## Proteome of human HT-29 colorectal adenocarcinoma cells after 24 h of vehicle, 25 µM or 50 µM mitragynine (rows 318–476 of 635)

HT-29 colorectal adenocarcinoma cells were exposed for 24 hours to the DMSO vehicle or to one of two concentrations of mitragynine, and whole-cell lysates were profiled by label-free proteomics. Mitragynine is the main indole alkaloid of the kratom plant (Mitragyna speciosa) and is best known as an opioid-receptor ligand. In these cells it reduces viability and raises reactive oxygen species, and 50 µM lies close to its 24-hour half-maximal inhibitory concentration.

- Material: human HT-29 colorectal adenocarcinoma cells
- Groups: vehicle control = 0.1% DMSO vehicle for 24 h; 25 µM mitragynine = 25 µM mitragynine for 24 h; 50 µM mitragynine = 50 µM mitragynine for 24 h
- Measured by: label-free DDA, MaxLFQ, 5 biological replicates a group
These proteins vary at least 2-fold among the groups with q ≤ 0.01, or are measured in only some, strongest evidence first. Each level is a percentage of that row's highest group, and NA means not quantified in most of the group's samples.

gene_name	accession	name	vehicle control	25 µM mitragynine	50 µM mitragynine
TMEM68	Q96MH6	DGAT1/2-independent enzyme synthesizing storage lipids	100	43	49
NCEH1	Q6PIU2	Neutral cholesterol ester hydrolase 1	100	48	57
PXMP4	Q9Y6I8	Peroxisomal membrane protein 4	33	62	100
SLC25A20	O43772	Mitochondrial carnitine/acylcarnitine carrier protein	100	39	55
IFIT3	O14879	Interferon-induced protein with tetratricopeptide repeats 3	35	92	100
GALNT3	Q14435	Polypeptide N-acetylgalactosaminyltransferase 3	39	58	100
PRKCA	P17252	Protein kinase C alpha type	44	86	100
DNAJB14	Q8TBM8	DnaJ homolog subfamily B member 14	27	100	85
MEN1	O00255	Menin	34	100	78
GOLGA2	Q08379	Golgin subfamily A member 2	34	71	100
FBP1	Q2TU34	Fructose-1,6-bisphosphatase 1	53	100	47
CHID1	Q9BWS9	Chitinase domain-containing protein 1	100	47	48
TINAGL1	Q9GZM7	Tubulointerstitial nephritis antigen-like	44	82	100
CYB5A	P00167	Cytochrome b5	100	49	60
SREK1	Q8WXA9	Splicing regulatory glutamine/lysine-rich protein 1	37	59	100
INO80	Q9ULG1	Chromatin-remodeling ATPase INO80	44	69	100
ADISSP	Q9GZN8	Adipose-secreted signaling protein	100	99	27
MISP	Q8IVT2	Mitotic interactor and substrate of PLK1	43	55	100
CMTR1	Q8N1G2	Cap-specific mRNA (nucleoside-2'-O-)-methyltransferase 1	76	24	100
ECT2	Q9H8V3	Protein ECT2	100	38	49
SAMM50	Q9Y512	Sorting and assembly machinery component 50 homolog	100	44	49
BAX	Q07812	Apoptosis regulator BAX	100	49	48
MET	P08581	Hepatocyte growth factor receptor	40	63	100
NAA10	P41227	N-alpha-acetyltransferase 10	100	67	48
MSMO1	Q15800	Methylsterol monooxygenase 1	100	44	48
FSAF1	Q8NDD1	40S small subunit processome assembly factor 1	39	74	100
WDR75	Q8IWA0	WD repeat-containing protein 75	100	47	56
DHRS7	Q9Y394	Dehydrogenase/reductase SDR family member 7	100	49	57
RAI1	Q7Z5J4	Retinoic acid-induced protein 1	47	57	100
NRM	Q8IXM6	Nurim	100	41	54
H2AX	P16104	Histone H2AX	40	31	100
DSG2	Q14126	Desmoglein-2	38	54	100
IBTK	Q9P2D0	Inhibitor of Bruton tyrosine kinase	30	93	100
QPCT	Q16769	Glutaminyl-peptide cyclotransferase	32	100	94
PMVK	Q15126	Phosphomevalonate kinase	35	100	90
USP36	Q9P275	Ubiquitin carboxyl-terminal hydrolase 36	48	74	100
ELOVL1	Q9BW60	Very long chain fatty acid elongase 1	43	55	100
SLC35E1	Q96K37	Solute carrier family 35 member E1	50	68	100
LDLR	P01130	Low-density lipoprotein receptor	43	56	100
SPRYD4	Q8WW59	SPRY domain-containing protein 4	100	36	53
ZMYM3	Q14202	Zinc finger MYM-type protein 3	38	100	86
DDX24	Q9GZR7	ATP-dependent RNA helicase DDX24	50	70	100
RHOF	Q9HBH0	Rho-related GTP-binding protein RhoF	36	65	100
FAU	P62861	Ubiquitin-like FUBI-ribosomal protein eS30 fusion protein	48	76	100
PRDM2	Q13029	PR domain zinc finger protein 2	37	65	100
NIPSNAP2	O75323	Protein NipSnap homolog 2	100	52	49
SYPL1	Q16563	Synaptophysin-like protein 1	100	43	61
BST2	Q10589	Bone marrow stromal antigen 2	95	49	100
RPL39	P62891	Large ribosomal subunit protein eL39	47	39	100
TM9SF3	Q9HD45	Transmembrane 9 superfamily member 3	100	49	55
LIN54	Q6MZP7	Protein lin-54 homolog	39	62	100
LSG1	Q9H089	Large subunit GTPase 1 homolog	44	100	84
ZYX	Q15942	Zyxin	43	56	100
METTL15	A6NJ78	12S rRNA N(4)-cytidine methyltransferase METTL15	100	46	48
ADPGK	Q9BRR6	ADP-dependent glucokinase	100	47	58
SLC38A2	Q96QD8	Sodium-coupled neutral amino acid symporter 2	48	46	100
USP39	Q53GS9	Ubiquitin carboxyl-terminal hydrolase 39	100	44	43
FARS2	O95363	Phenylalanine--tRNA ligase, mitochondrial	100	40	35
SUB1	P53999	Activated RNA polymerase II transcriptional coactivator p15	100	47	51
B7Z532	B7Z532	60 kDa heat shock protein, mitochondrial	36	100	54
SRSF4	Q08170	Serine/arginine-rich splicing factor 4	49	76	100
ZNF281	Q9Y2X9	Zinc finger protein 281	34	53	100
SMS	P52788	Spermine synthase	26	100	91
SLC25A4	P12235	ADP/ATP translocase 1	100	43	51
IGSF3	O75054	Immunoglobulin superfamily member 3	43	67	100
TMEM185B	Q9H7F4	Transmembrane protein 185B	37	55	100
TBC1D4	O60343	TBC1 domain family member 4	43	100	64
RHEB	Q15382	GTP-binding protein Rheb	100	47	56
H3BN98	H3BN98	40S ribosomal protein S15a	100	38	37
RPA2	P15927	Replication protein A 32 kDa subunit	100	42	NA
FAM241B	Q96D05	Protein FAM241B	45	94	100
CYB5B	O43169	Cytochrome b5 type B	100	48	71
CUSTOS	Q96C57	Protein CUSTOS	43	64	100
PSMB6	P28072	Proteasome subunit beta type-6	71	100	49
GOLGA3	Q08378	Golgin subfamily A member 3	46	99	100
HLA-A	P04439	HLA class I histocompatibility antigen, A alpha chain	49	67	100
KGD4	P82909	Alpha-ketoglutarate dehydrogenase component 4	100	43	50
HMGB1	P09429	High mobility group protein B1	100	54	47
APLP2	Q06481	Amyloid beta precursor like protein 2	41	66	100
TNKS1BP1	Q9C0C2	182 kDa tankyrase-1-binding protein	40	94	100
ZCCHC17	Q9NP64	Zinc finger CCHC domain-containing protein 17	41	66	100
TMEM63A	O94886	Mechanosensitive cation channel TMEM63A	100	49	38
GCLC	P48506	Glutamate--cysteine ligase catalytic subunit	46	100	72
GPRC5A	Q8NFJ5	Retinoic acid-induced protein 3	100	39	79
PLA2G4A	P47712	Cytosolic phospholipase A2	100	43	45
CLPTM1	O96005	Putative lipid scramblase CLPTM1	100	50	63
DDX42	Q86XP3	ATP-dependent RNA helicase DDX42	44	100	75
RNMT	O43148	mRNA cap guanine-N(7) methyltransferase	30	100	68
MTPAP	Q9NVV4	Poly(A) RNA polymerase, mitochondrial	87	39	100
LSM6	P62312	U6 snRNA-associated Sm-like protein LSm6	100	61	35
KDELR3	O43731	ER lumen protein-retaining receptor 3	23	100	90
CLDN3	O15551	Claudin-3	100	41	64
SPG21	Q9NZD8	Maspardin	100	47	71
ABHD10	Q9NUJ1	Palmitoyl-protein thioesterase ABHD10, mitochondrial	100	52	49
ADGRG6	Q86SQ4	Adhesion G-protein coupled receptor G6	35	64	100
ST13	P50502	Hsc70-interacting protein	47	100	65
RSF1	Q96T23	Remodeling and spacing factor 1	47	89	100
ALDH3B1	P43353	Aldehyde dehydrogenase family 3 member B1	43	81	100
POM121	Q96HA1	Nuclear envelope pore membrane protein POM 121	42	68	100
MRPL50	Q8N5N7	Large ribosomal subunit protein mL50	100	49	39
SPCS2	Q15005	Signal peptidase complex subunit 2	100	50	61
FABP5	Q01469	Fatty acid-binding protein 5	40	100	56
MT-ND4	P03905	NADH-ubiquinone oxidoreductase chain 4	100	54	44
CENPC	Q03188	Centromere protein C	46	62	100
SNRPD3	P62318	Small nuclear ribonucleoprotein Sm D3	100	84	44
PPP2R1A	P30153	Serine/threonine-protein phosphatase 2A 65 kDa regulatory subunit A alpha isoform	48	96	100
KRI1	Q8N9T8	Protein KRI1 homolog	48	74	100
MRPL17	Q9NRX2	Large ribosomal subunit protein bL17m	100	42	53
PDCD5	O14737	Programmed cell death protein 5	48	100	58
EPCAM	P16422	Epithelial cell adhesion molecule	100	56	43
SNTB1	Q13884	Beta-1-syntrophin	47	100	94
SLC35A2	P78381	UDP-galactose translocator	100	46	56
FUNDC2	Q9BWH2	FUN14 domain-containing protein 2	100	24	23
NDUFS4	O43181	NADH dehydrogenase [ubiquinone] iron-sulfur protein 4, mitochondrial	100	35	NA
KLC4	Q9NSK0	Kinesin light chain 4	44	100	70
ACOX1	A0ABF7PH99	Acyl-coenzyme A oxidase	100	49	58
CASZ1	Q86V15	Zinc finger protein castor homolog 1	47	57	100
ZRSR2P1	Q15695	U2 small nuclear ribonucleoprotein auxiliary factor 35 kDa subunit-related protein 1	38	92	100
CLN6	Q9NWW5	Ceroid-lipofuscinosis neuronal protein 6	80	43	100
ABCC4	O15439	ATP-binding cassette sub-family C member 4	100	56	49
SLC25A24	Q6NUK1	Mitochondrial adenyl nucleotide antiporter SLC25A24	100	49	67
RAB3D	O95716	Ras-related protein Rab-3D	100	49	61
UNG	P13051	Uracil-DNA glycosylase	100	64	48
SARS1	P49591	Serine--tRNA ligase, cytoplasmic	48	100	62
ESD	P10768	S-formylglutathione hydrolase	60	100	45
FIS1	Q9Y3D6	Mitochondrial fission 1 protein	100	43	60
PGM3	O95394	Phosphoacetylglucosamine mutase	29	100	65
MGLL	Q99685	Monoglyceride lipase	100	40	57
UTP14A	Q9BVJ6	U3 small nucleolar RNA-associated protein 14 homolog A	44	58	100
CDK13	Q14004	Cyclin-dependent kinase 13	40	84	100
CRNKL1	Q9BZJ0	Crooked neck-like protein 1	100	48	50
MEST	Q5EB52	Mesoderm-specific transcript homolog protein	100	41	57
SLC25A32	Q9H2D1	Solute carrier family 25 member 32	100	48	56
RRM1	P23921	Ribonucleoside-diphosphate reductase large subunit	100	68	47
MBD2	Q9UBB5	Methyl-CpG-binding domain protein 2	49	83	100
SEC11C	Q9BY50	Signal peptidase complex catalytic subunit SEC11C	52	32	100
REEP3	Q6NUK4	Receptor expression-enhancing protein 3	46	73	100
WLS	Q5T9L3	Protein wntless homolog	100	48	44
HOXB6	P17509	Homeobox protein Hox-B6	43	73	100
ZNF579	Q8NAF0	Zinc finger protein 579	43	84	100
MCM3AP	O60318	Germinal-center associated nuclear protein	32	71	100
FOXA1	P55317	Hepatocyte nuclear factor 3-alpha	55	40	100
SLC35F2	Q8IXU6	Solute carrier family 35 member F2	100	50	82
SDR39U1	Q9NRG7	Epimerase family protein SDR39U1	100	48	51
MICU2	Q8IYU8	Calcium uptake protein 2, mitochondrial	100	51	45
MRPS18A	Q9NVS2	Large ribosomal subunit protein mL66	40	65	100
CD63	P08962	CD63 antigen	69	50	100
TELO2	Q9Y4R8	Telomere length regulation protein TEL2 homolog	41	77	100
PAFAH1B1	P43034	Platelet-activating factor acetylhydrolase IB subunit beta	86	100	50
SLC39A14	Q15043	Metal cation symporter ZIP14	37	48	100
TXN	P10599	Thioredoxin	100	66	47
PRDM10	Q9NQV6	PR domain zinc finger protein 10	45	71	100
XAB2	Q9HCS7	Pre-mRNA-splicing factor SYF1	100	49	52
MRPS10	P82664	Small ribosomal subunit protein uS10m	100	49	52
SLC25A12	O75746	Electrogenic aspartate/glutamate antiporter SLC25A12, mitochondrial	100	47	63
NDUFB8	O95169	NADH dehydrogenase [ubiquinone] 1 beta subcomplex subunit 8, mitochondrial	100	49	72
CHD7	Q9P2D1	Chromodomain-helicase-DNA-binding protein 7	41	88	100
ZMYM4	Q5VZL5	Zinc finger MYM-type protein 4	47	95	100
YY1	P25490	Transcriptional repressor protein YY1	48	57	100